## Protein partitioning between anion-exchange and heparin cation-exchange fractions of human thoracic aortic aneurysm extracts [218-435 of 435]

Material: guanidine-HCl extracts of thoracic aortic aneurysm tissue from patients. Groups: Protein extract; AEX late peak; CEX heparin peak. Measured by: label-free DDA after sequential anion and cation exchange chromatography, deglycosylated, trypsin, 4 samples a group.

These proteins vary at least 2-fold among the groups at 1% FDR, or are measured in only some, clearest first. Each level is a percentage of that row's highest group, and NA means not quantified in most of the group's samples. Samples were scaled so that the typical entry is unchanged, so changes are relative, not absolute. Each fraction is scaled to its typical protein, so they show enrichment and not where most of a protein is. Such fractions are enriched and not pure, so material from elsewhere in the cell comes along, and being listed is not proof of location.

Immunoglobulin heavy constant mu (IGHM): Protein extract = 29, AEX late peak = 36, CEX heparin peak = 100; Four and a half LIM domains protein 5 (FHL5): Protein extract = 53, AEX late peak = 22, CEX heparin peak = 100; 14-3-3 protein epsilon (YWHAE): Protein extract = 48, AEX late peak = 100, CEX heparin peak = 22; Ribonuclease inhibitor (RNH1): Protein extract = 72, AEX late peak = 100, CEX heparin peak = 33; Alpha-1-antitrypsin (SERPINA1): Protein extract = 100, AEX late peak = 29, CEX heparin peak = 30; Small ribosomal subunit protein uS10 (RPS20): Protein extract = 22, AEX late peak = 35, CEX heparin peak = 100; Catenin beta-1 (CTNNB1): Protein extract = 58, AEX late peak = 100, CEX heparin peak = 19; C-type mannose receptor 2 (MRC2): Protein extract = 35, AEX late peak = 100, CEX heparin peak = 29; Chymase (CMA1): Protein extract = 21, AEX late peak = 33, CEX heparin peak = 100; Fibulin-5 (FBLN5): Protein extract = 49, AEX late peak = 100, CEX heparin peak = 31; PDZ and LIM domain protein 1 (PDLIM1): Protein extract = 100, AEX late peak = 24, CEX heparin peak = 62; Annexin A4 (ANXA4): Protein extract = 100, AEX late peak = 30, CEX heparin peak = 33; Zyxin (ZYX): Protein extract = 100, AEX late peak = 23, CEX heparin peak = 29; AP-2 complex subunit beta (AP2B1): Protein extract = 51, AEX late peak = 100, CEX heparin peak = 32; Inter-alpha-trypsin inhibitor heavy chain H5 (ITIH5): Protein extract = 47, AEX late peak = 22, CEX heparin peak = 100; Methanethiol oxidase (SELENBP1): Protein extract = 100, AEX late peak = 42, CEX heparin peak = 32; Serpin H1 (SERPINH1): Protein extract = 66, AEX late peak = 34, CEX heparin peak = 100; Protein phosphatase 1 regulatory subunit 7 (PPP1R7): Protein extract = 19, AEX late peak = 100, CEX heparin peak = 21; Annexin A2 (ANXA2/ANXA2P2): Protein extract = 100, AEX late peak = 28, CEX heparin peak = 64; Ras-related protein Rab-23 (RAB23): Protein extract = 17, AEX late peak = 24, CEX heparin peak = 100; Ribosomal protein eS27-like (RPS27L): Protein extract = 24, AEX late peak = 96, CEX heparin peak = 100; Vinculin (VCL): Protein extract = 100, AEX late peak = 25, CEX heparin peak = 64; CD166 antigen (ALCAM): Protein extract = 100, AEX late peak = 44, CEX heparin peak = 17; Tubulin alpha-1C chain (TUBA1C): Protein extract = 48, AEX late peak = 100, CEX heparin peak = 19.
Interferon-inducible double-stranded RNA-dependent protein kinase activator A (PRKRA): Protein extract = 18, AEX late peak = 21, CEX heparin peak = 100; Enoyl-CoA hydratase, mitochondrial (ECHS1): Protein extract = 100, AEX late peak = 26, CEX heparin peak = 35; 14-3-3 protein zeta/delta (YWHAZ): Protein extract = 79, AEX late peak = 100, CEX heparin peak = 29; Filamin A-interacting protein 1-like (FILIP1L): Protein extract = 100, AEX late peak = 33, CEX heparin peak = 16; CTP synthase 1 (CTPS1): Protein extract = 100, AEX late peak = 92, CEX heparin peak = 27; Plasma kallikrein (KLKB1): Protein extract = 78, AEX late peak = 20, CEX heparin peak = 100; Four and a half LIM domains protein 3 (FHL3): Protein extract = 100, AEX late peak = 35, CEX heparin peak = 24; Galectin-3-binding protein (LGALS3BP): Protein extract = 37, AEX late peak = 100, CEX heparin peak = 36; Retinol-binding protein 1 (RBP1): Protein extract = 100, AEX late peak = 33, CEX heparin peak = 22; Olfactomedin-like protein 1 (OLFML1): Protein extract = 24, AEX late peak = 31, CEX heparin peak = 100; Talin-2 (TLN2): Protein extract = 23, AEX late peak = 29, CEX heparin peak = 100; Myosin light chain 3 (MYL3/MYL1): Protein extract = 100, AEX late peak = 99, CEX heparin peak = 21; Glycerol-3-phosphate dehydrogenase 1-like protein (GPD1L): Protein extract = 70, AEX late peak = 23, CEX heparin peak = 100; LIM and SH3 domain protein 1 (LASP1): Protein extract = 52, AEX late peak = 100, CEX heparin peak = 22; Rab GDP dissociation inhibitor alpha (GDI1): Protein extract = 64, AEX late peak = 100, CEX heparin peak = 37; Spectrin alpha chain, non-erythrocytic 1 (SPTAN1): Protein extract = 51, AEX late peak = 100, CEX heparin peak = 29; Kinesin-1 heavy chain (KIF5B): Protein extract = 38, AEX late peak = 25, CEX heparin peak = 100; PC4 and SFRS1-interacting protein (PSIP1): Protein extract = 28, AEX late peak = 21, CEX heparin peak = 100; Nipped-B-like protein (NIPBL): Protein extract = 35, AEX late peak = 100, CEX heparin peak = 28; Basement membrane-specific heparan sulfate proteoglycan core protein (HSPG2): Protein extract = 76, AEX late peak = 100, CEX heparin peak = 25; General vesicular transport factor p115 (USO1): Protein extract = 65, AEX late peak = 100, CEX heparin peak = 22; Sepiapterin reductase (SPR): Protein extract = 100, AEX late peak = 18, CEX heparin peak = 66; Proliferation-associated protein 2G4 (PA2G4): Protein extract = 28, AEX late peak = 44, CEX heparin peak = 100; Myosin regulatory light polypeptide 9 (MYL9): Protein extract = 100, AEX late peak = 91, CEX heparin peak = 20.
Transforming growth factor-beta-induced protein ig-h3 (TGFBI): Protein extract = 54, AEX late peak = 33, CEX heparin peak = 100; Metalloproteinase inhibitor 3 (TIMP3): Protein extract = 21, AEX late peak = 23, CEX heparin peak = 100; Peroxiredoxin-2 (PRDX2): Protein extract = 100, AEX late peak = 36, CEX heparin peak = 33; Tubulin beta chain (TUBB): Protein extract = 68, AEX late peak = 100, CEX heparin peak = 32; Integrin beta-5 (ITGB5): Protein extract = 100, AEX late peak = 78, CEX heparin peak = 31; Four and a half LIM domains protein 2 (FHL2): Protein extract = 73, AEX late peak = 35, CEX heparin peak = 100; Fibronectin (FN1): Protein extract = 31, AEX late peak = 72, CEX heparin peak = 100; 2',3'-cyclic-nucleotide 3'-phosphodiesterase (CNP): Protein extract = 21, AEX late peak = 22, CEX heparin peak = 100; Putative hydrolase DDAH2 (DDAH2): Protein extract = 100, AEX late peak = 38, CEX heparin peak = 24; Antithrombin-III (SERPINC1): Protein extract = 37, AEX late peak = 31, CEX heparin peak = 100; Catalase (CAT): Protein extract = 74, AEX late peak = 100, CEX heparin peak = 33; Puromycin-sensitive aminopeptidase (NPEPPS): Protein extract = 56, AEX late peak = 100, CEX heparin peak = 25; Lamin-B2 (LMNB2): Protein extract = 32, AEX late peak = 52, CEX heparin peak = 100; Nucleoside diphosphate kinase A (NME1): Protein extract = 100, AEX late peak = 22, CEX heparin peak = 36; Calponin-3 (CNN3): Protein extract = 100, AEX late peak = 99, CEX heparin peak = 24; Vitronectin (VTN): Protein extract = 49, AEX late peak = 100, CEX heparin peak = 42; Annexin A5 (ANXA5): Protein extract = 100, AEX late peak = 84, CEX heparin peak = 35; Sulfhydryl oxidase 1 (QSOX1): Protein extract = 42, AEX late peak = 33, CEX heparin peak = 100; cAMP-dependent protein kinase type II-alpha regulatory subunit (PRKAR2A): Protein extract = 100, AEX late peak = 60, CEX heparin peak = 32; Heterogeneous nuclear ribonucleoprotein H (HNRNPH1): Protein extract = 100, AEX late peak = 41, CEX heparin peak = 34; Target of Nesh-SH3 (ABI3BP): Protein extract = 45, AEX late peak = 38, CEX heparin peak = 100; Katanin p60 ATPase-containing subunit A-like 2 (KATNAL2): Protein extract = 47, AEX late peak = 100, CEX heparin peak = 26; Glutathione S-transferase P (GSTP1): Protein extract = 100, AEX late peak = 54, CEX heparin peak = 38; Tubulin alpha-1B chain (TUBA1B): Protein extract = 57, AEX late peak = 100, CEX heparin peak = 38.
Lysine--tRNA ligase (KARS1): Protein extract = 24, AEX late peak = 23, CEX heparin peak = 100; Spectrin beta chain, non-erythrocytic 1 (SPTBN1): Protein extract = 36, AEX late peak = 45, CEX heparin peak = 100; Matrilin-2 (MATN2): Protein extract = 24, AEX late peak = 46, CEX heparin peak = 100; Annexin A11 (ANXA11): Protein extract = 100, AEX late peak = 42, CEX heparin peak = 92; Nidogen-1 (NID1): Protein extract = 58, AEX late peak = 100, CEX heparin peak = 34; Sushi repeat-containing protein SRPX (SRPX): Protein extract = 31, AEX late peak = 100, CEX heparin peak = 66; Destrin (DSTN): Protein extract = 100, AEX late peak = 41, CEX heparin peak = 100; Glycine--tRNA ligase (GARS1): Protein extract = 29, AEX late peak = 100, CEX heparin peak = 55; Protein phosphatase 1 regulatory subunit 21 (PPP1R21): Protein extract = 88, AEX late peak = 100, CEX heparin peak = 22; Extracellular superoxide dismutase [Cu-Zn] (SOD3): Protein extract = 41, AEX late peak = 37, CEX heparin peak = 100; Collagen alpha-1(VIII) chain (COL8A1): Protein extract = 71, AEX late peak = 29, CEX heparin peak = 100; Bleomycin hydrolase (BLMH): Protein extract = 29, AEX late peak = 100, CEX heparin peak = 22; Protein-L-isoaspartate(D-aspartate) O-methyltransferase (PCMT1): Protein extract = 100, AEX late peak = 23, CEX heparin peak = 29; Ras-related protein Rab-7a (RAB7A): Protein extract = 100, AEX late peak = 36, CEX heparin peak = 77; Stress-70 protein, mitochondrial (HSPA9): Protein extract = 100, AEX late peak = 31, CEX heparin peak = 48; Reticulon-4 (RTN4): Protein extract = 41, AEX late peak = 100, CEX heparin peak = 84; Lysosome-associated membrane glycoprotein 1 (LAMP1): Protein extract = 100, AEX late peak = 28, CEX heparin peak = 67; Hemoglobin subunit alpha (HBA1): Protein extract = 100, AEX late peak = 74, CEX heparin peak = 32; Plasma protease C1 inhibitor (SERPING1): Protein extract = 100, AEX late peak = 96, CEX heparin peak = 42; Dystroglycan 1 (DAG1): Protein extract = 37, AEX late peak = 71, CEX heparin peak = 100; Sushi, nidogen and EGF-like domain-containing protein 1 (SNED1): Protein extract = 27, AEX late peak = 100, CEX heparin peak = 50; Immunoglobulin lambda variable 3-21 (IGLV3-21): Protein extract = 100, AEX late peak = 31, CEX heparin peak = 79; Inter-alpha-trypsin inhibitor heavy chain H2 (ITIH2): Protein extract = 49, AEX late peak = 100, CEX heparin peak = 43; Nephronectin (NPNT): Protein extract = 26, AEX late peak = 51, CEX heparin peak = 100.
Kallistatin (SERPINA4): Protein extract = 30, AEX late peak = 62, CEX heparin peak = 100; Asparagine--tRNA ligase, cytoplasmic (NARS1): Protein extract = 31, AEX late peak = 49, CEX heparin peak = 100; Prolargin (PRELP): Protein extract = 45, AEX late peak = 37, CEX heparin peak = 100; Ras GTPase-activating-like protein IQGAP1 (IQGAP1): Protein extract = 58, AEX late peak = 100, CEX heparin peak = 41; 14-3-3 protein eta (YWHAH): Protein extract = 65, AEX late peak = 100, CEX heparin peak = 39; Heat shock 70 kDa protein 4 (HSPA4): Protein extract = 40, AEX late peak = 100, CEX heparin peak = 39; Endoplasmin (HSP90B1): Protein extract = 40, AEX late peak = 100, CEX heparin peak = 45; Synemin (SYNM): Protein extract = 94, AEX late peak = 100, CEX heparin peak = 31; Septin-9 (SEPTIN9): Protein extract = 36, AEX late peak = 37, CEX heparin peak = 100; Tubulin beta-4B chain (TUBB4B): Protein extract = 63, AEX late peak = 100, CEX heparin peak = 39; Peptidyl-prolyl cis-trans isomerase FKBP4 (FKBP4): Protein extract = 43, AEX late peak = 29, CEX heparin peak = 100; Mannan-binding lectin serine protease 1 (MASP1): Protein extract = 36, AEX late peak = 100, CEX heparin peak = 37; T-complex protein 1 subunit delta (CCT4): Protein extract = 45, AEX late peak = 44, CEX heparin peak = 100; Proteasome subunit alpha type-3 (PSMA3): Protein extract = 37, AEX late peak = 100, CEX heparin peak = 45; Elongation factor 1-alpha 1 (EEF1A1/EEF1A1P5): Protein extract = 48, AEX late peak = 30, CEX heparin peak = 100; 14-3-3 protein theta (YWHAQ): Protein extract = 79, AEX late peak = 100, CEX heparin peak = 30; Receptor expression-enhancing protein 5 (REEP5): Protein extract = 35, AEX late peak = 100, CEX heparin peak = 91; Rho GTPase-activating protein 1 (ARHGAP1): Protein extract = 57, AEX late peak = 100, CEX heparin peak = 41; Ceruloplasmin (CP): Protein extract = 52, AEX late peak = 100, CEX heparin peak = 40; Hemoglobin subunit beta (HBB): Protein extract = 100, AEX late peak = 58, CEX heparin peak = 38; Stabilin-1 (STAB1): Protein extract = 38, AEX late peak = 64, CEX heparin peak = 100; Ras suppressor protein 1 (RSU1): Protein extract = 68, AEX late peak = 100, CEX heparin peak = 30; 26S proteasome regulatory subunit 10B (PSMC6): Protein extract = 47, AEX late peak = 100, CEX heparin peak = 35; LIM and senescent cell antigen-like-containing domain protein 2 (LIMS2): Protein extract = 46, AEX late peak = 28, CEX heparin peak = 100.
Coatomer subunit gamma-1 (COPG1): Protein extract = 37, AEX late peak = 100, CEX heparin peak = 51; Lipoma-preferred partner (LPP): Protein extract = 100, AEX late peak = 41, CEX heparin peak = 49; Apoptosis inhibitor 5 (API5): Protein extract = 98, AEX late peak = 100, CEX heparin peak = 31; Ras-related protein Rab-21 (RAB21): Protein extract = 33, AEX late peak = 40, CEX heparin peak = 100; Stromal membrane-associated protein 1 (SMAP1): Protein extract = 32, AEX late peak = 39, CEX heparin peak = 100; Supervillin (SVIL): Protein extract = 90, AEX late peak = 31, CEX heparin peak = 100; Immunoglobulin heavy variable 4-39 (IGHV4-39/IGHV4-59/IGHV4-38-2/…): Protein extract = 31, AEX late peak = 77, CEX heparin peak = 100; Twinfilin-2 (TWF2): Protein extract = 61, AEX late peak = 36, CEX heparin peak = 100; Rho GDP-dissociation inhibitor 2 (ARHGDIB): Protein extract = 100, AEX late peak = 57, CEX heparin peak = 43; Clusterin (CLU): Protein extract = 44, AEX late peak = 100, CEX heparin peak = 52; Protein S100-A4 (S100A4): Protein extract = 100, AEX late peak = 60, CEX heparin peak = 32; Rho GDP-dissociation inhibitor 1 (ARHGDIA): Protein extract = 100, AEX late peak = 89, CEX heparin peak = 37; Alpha-crystallin B chain (CRYAB): Protein extract = 46, AEX late peak = 100, CEX heparin peak = 60; Immunoglobulin heavy variable 3-7 (IGHV3-7/IGHV3-48/IGHV3-11/…): Protein extract = 38, AEX late peak = 63, CEX heparin peak = 100; Cysteine and glycine-rich protein 1 (CSRP1): Protein extract = 37, AEX late peak = 50, CEX heparin peak = 100; Olfactomedin-like protein 3 (OLFML3): Protein extract = 36, AEX late peak = 37, CEX heparin peak = 100; Glutathione peroxidase 3 (GPX3): Protein extract = 100, AEX late peak = 44, CEX heparin peak = 38; Matrix Gla protein (MGP): Protein extract = 100, AEX late peak = 54, CEX heparin peak = 39; Inverted formin-2 (INF2): Protein extract = 37, AEX late peak = 60, CEX heparin peak = 100; Heat shock protein HSP 90-alpha (HSP90AA1): Protein extract = 48, AEX late peak = 100, CEX heparin peak = 56; Cullin-associated NEDD8-dissociated protein 1 (CAND1): Protein extract = 51, AEX late peak = 100, CEX heparin peak = 44; Eukaryotic translation initiation factor 2 subunit 1 (EIF2S1): Protein extract = 79, AEX late peak = 100, CEX heparin peak = 38; Calcium-binding protein 39 (CAB39): Protein extract = 100, AEX late peak = 34, CEX heparin peak = 65; Vacuolar protein sorting-associated protein 35 (VPS35): Protein extract = 44, AEX late peak = 100, CEX heparin peak = 51.
Protein AMBP (AMBP): Protein extract = 64, AEX late peak = 42, CEX heparin peak = 100; Caveolae-associated protein 3 (CAVIN3): Protein extract = 100, AEX late peak = 90, CEX heparin peak = 32; Somatomedin-B and thrombospondin type-1 domain-containing protein (SBSPON): Protein extract = 100, AEX late peak = 34, CEX heparin peak = 31; Signal transducer and activator of transcription 3 (STAT3): Protein extract = 100, AEX late peak = 67, CEX heparin peak = 39; Hypoxanthine-guanine phosphoribosyltransferase (HPRT1): Protein extract = 100, AEX late peak = 36, CEX heparin peak = 86; Ribose-phosphate pyrophosphokinase 1 (PRPS1/PRPS2/PRPS1L1): Protein extract = 68, AEX late peak = 42, CEX heparin peak = 100; Neuroplastin (NPTN): Protein extract = 41, AEX late peak = 100, CEX heparin peak = 94; Actin, aortic smooth muscle (ACTA2): Protein extract = 66, AEX late peak = 100, CEX heparin peak = 41; Synaptic vesicle membrane protein VAT-1 homolog-like (VAT1L): Protein extract = 42, AEX late peak = 100, CEX heparin peak = 59; Proteasome subunit alpha type-5 (PSMA5): Protein extract = 67, AEX late peak = 100, CEX heparin peak = 34; Low molecular weight phosphotyrosine protein phosphatase (ACP1): Protein extract = 78, AEX late peak = 43, CEX heparin peak = 100; Transcriptional activator protein Pur-alpha (PURA): Protein extract = 50, AEX late peak = 100, CEX heparin peak = 40; ATP synthase F(1) complex subunit beta, mitochondrial (ATP5F1B): Protein extract = 75, AEX late peak = 100, CEX heparin peak = 41; Aldehyde dehydrogenase 1A1 (ALDH1A1): Protein extract = 66, AEX late peak = 100, CEX heparin peak = 43; Prostaglandin E synthase 3 (PTGES3): Protein extract = 44, AEX late peak = 100, CEX heparin peak = 61; Protein Niban 1 (NIBAN1): Protein extract = 66, AEX late peak = 100, CEX heparin peak = 34; Phospholipid transfer protein (PLTP): Protein extract = 43, AEX late peak = 95, CEX heparin peak = 100; Integrin alpha-8 (ITGA8): Protein extract = 57, AEX late peak = 100, CEX heparin peak = 48; Fibroleukin (FGL2): Protein extract = 43, AEX late peak = 72, CEX heparin peak = 100; Tubulin beta-8 chain (TUBB8): Protein extract = 96, AEX late peak = 100, CEX heparin peak = 38; 14-3-3 protein gamma (YWHAG): Protein extract = 60, AEX late peak = 100, CEX heparin peak = 36; Growth arrest-specific protein 6 (GAS6): Protein extract = 48, AEX late peak = 100, CEX heparin peak = 35; Annexin A7 (ANXA7): Protein extract = 100, AEX late peak = 86, CEX heparin peak = 43; 4-trimethylaminobutyraldehyde dehydrogenase (ALDH9A1): Protein extract = 65, AEX late peak = 100, CEX heparin peak = 36.
Immunoglobulin heavy constant gamma 4 (IGHG4): Protein extract = 53, AEX late peak = 39, CEX heparin peak = 100; Tubulointerstitial nephritis antigen-like (TINAGL1): Protein extract = 87, AEX late peak = 100, CEX heparin peak = 43; Vitamin K-dependent protein S (PROS1): Protein extract = 53, AEX late peak = 100, CEX heparin peak = 43; CXXC motif containing zinc binding protein (CZIB): Protein extract = 100, AEX late peak = 65, CEX heparin peak = 37; Inter-alpha-trypsin inhibitor heavy chain H1 (ITIH1): Protein extract = 45, AEX late peak = 63, CEX heparin peak = 100; T-complex protein 1 subunit theta (CCT8): Protein extract = 90, AEX late peak = 100, CEX heparin peak = 46; LIM domain-binding protein 3 (LDB3): Protein extract = 96, AEX late peak = 41, CEX heparin peak = 100; Eukaryotic peptide chain release factor GTP-binding subunit ERF3A (GSPT1): Protein extract = 91, AEX late peak = 100, CEX heparin peak = 40; Immunoglobulin heavy constant gamma 3 (IGHG3): Protein extract = 48, AEX late peak = 58, CEX heparin peak = 100; Immunoglobulin heavy constant gamma 1 (IGHG1): Protein extract = 47, AEX late peak = 51, CEX heparin peak = 100; PDZ and LIM domain protein 7 (PDLIM7): Protein extract = 64, AEX late peak = 48, CEX heparin peak = 100; Immunoglobulin lambda variable 1-47 (IGLV1-47/IGLV1-44): Protein extract = 100, AEX late peak = 41, CEX heparin peak = 77; T-complex protein 1 subunit epsilon (CCT5): Protein extract = 76, AEX late peak = 100, CEX heparin peak = 40; Adenylate kinase 2, mitochondrial (AK2): Protein extract = 40, AEX late peak = 100, CEX heparin peak = 39; Complement C4-A (C4A): Protein extract = 48, AEX late peak = 100, CEX heparin peak = 56; Immunoglobulin heavy variable 3/OR16-9 (non-functional) (IGHV3OR16-9): Protein extract = 54, AEX late peak = 45, CEX heparin peak = 100; Cysteine-rich protein 2 (CRIP2): Protein extract = 56, AEX late peak = 42, CEX heparin peak = 100; Integrin alpha-1 (ITGA1): Protein extract = 49, AEX late peak = 96, CEX heparin peak = 100; Aldo-keto reductase family 1 member A1 (AKR1A1): Protein extract = 96, AEX late peak = 100, CEX heparin peak = 45; KN motif and ankyrin repeat domain-containing protein 2 (KANK2): Protein extract = 70, AEX late peak = 100, CEX heparin peak = 43; Latent-transforming growth factor beta-binding protein 1 (LTBP1): Protein extract = 82, AEX late peak = 100, CEX heparin peak = 44; Alpha-1-antichymotrypsin (SERPINA3): Protein extract = 100, AEX late peak = 60, CEX heparin peak = 46; Regulator of nonsense transcripts 1 (UPF1): Protein extract = 40, AEX late peak = 100, CEX heparin peak = 68; Actin, cytoplasmic 2 (ACTG1): Protein extract = 70, AEX late peak = 100, CEX heparin peak = 44.
Ras-related protein Rab-14 (RAB14): Protein extract = 61, AEX late peak = 47, CEX heparin peak = 100; Dystrophin (DMD): Protein extract = 45, AEX late peak = 82, CEX heparin peak = 100; Echinoderm microtubule-associated protein-like 2 (EML2): Protein extract = 46, AEX late peak = 100, CEX heparin peak = 47; CD9 antigen (CD9): Protein extract = 98, AEX late peak = 100, CEX heparin peak = 42; Bifunctional glutamate/proline--tRNA ligase (EPRS1): Protein extract = 49, AEX late peak = 53, CEX heparin peak = 100; Chloride intracellular channel protein 1 (CLIC1): Protein extract = 100, AEX late peak = 100, CEX heparin peak = 49; Microtubule-associated protein RP/EB family member 1 (MAPRE1): Protein extract = 58, AEX late peak = 100, CEX heparin peak = 44; EGF-containing fibulin-like extracellular matrix protein 2 (EFEMP2): Protein extract = 51, AEX late peak = 100, CEX heparin peak = 50; Protein NDRG1 (NDRG1): Protein extract = 100, AEX late peak = 58, CEX heparin peak = 42; EF-hand domain-containing protein D1 (EFHD1): Protein extract = 93, AEX late peak = 46, CEX heparin peak = 100; Cathepsin B (CTSB): Protein extract = 100, AEX late peak = 48, CEX heparin peak = 55; Ubiquitin carboxyl-terminal hydrolase 14 (USP14): Protein extract = 53, AEX late peak = 48, CEX heparin peak = 100; Serine-threonine kinase receptor-associated protein (STRAP): Protein extract = 43, AEX late peak = 100, CEX heparin peak = 58; Immunoglobulin heavy variable 3-72 (IGHV3-72): Protein extract = 50, AEX late peak = 52, CEX heparin peak = 100; Delta-sarcoglycan (SGCD): Protein extract = 53, AEX late peak = 44, CEX heparin peak = 100; Band 4.1-like protein 2 (EPB41L2): Protein extract = 55, AEX late peak = 48, CEX heparin peak = 100; Immunoglobulin heavy variable 1-18 (IGHV1-18): Protein extract = 44, AEX late peak = 57, CEX heparin peak = 100; Ankyrin repeat domain-containing protein 31 (ANKRD31): Protein extract = 44, AEX late peak = 100, CEX heparin peak = 57; Prolow-density lipoprotein receptor-related protein 1 (LRP1): Protein extract = 47, AEX late peak = 100, CEX heparin peak = 55; Large ribosomal subunit protein uL22 (RPL17): Protein extract = 45, AEX late peak = 100, CEX heparin peak = 86; Filamin-A (FLNA): Protein extract = 46, AEX late peak = 100, CEX heparin peak = 97; Complement C1q tumor necrosis factor-related protein 5 (C1QTNF5): Protein extract = 51, AEX late peak = 100, CEX heparin peak = 48; Carbonyl reductase [NADPH] 1 (CBR1): Protein extract = 84, AEX late peak = 50, CEX heparin peak = 100; Large ribosomal subunit protein eL24 (RPL24): Protein extract = 100, AEX late peak = 50, CEX heparin peak = 48.
Nuclear transport factor 2 (NUTF2): Protein extract = 48, AEX late peak = 100, CEX heparin peak = 47; Transcription intermediary factor 1-beta (TRIM28): Protein extract = 49, AEX late peak = 56, CEX heparin peak = 100.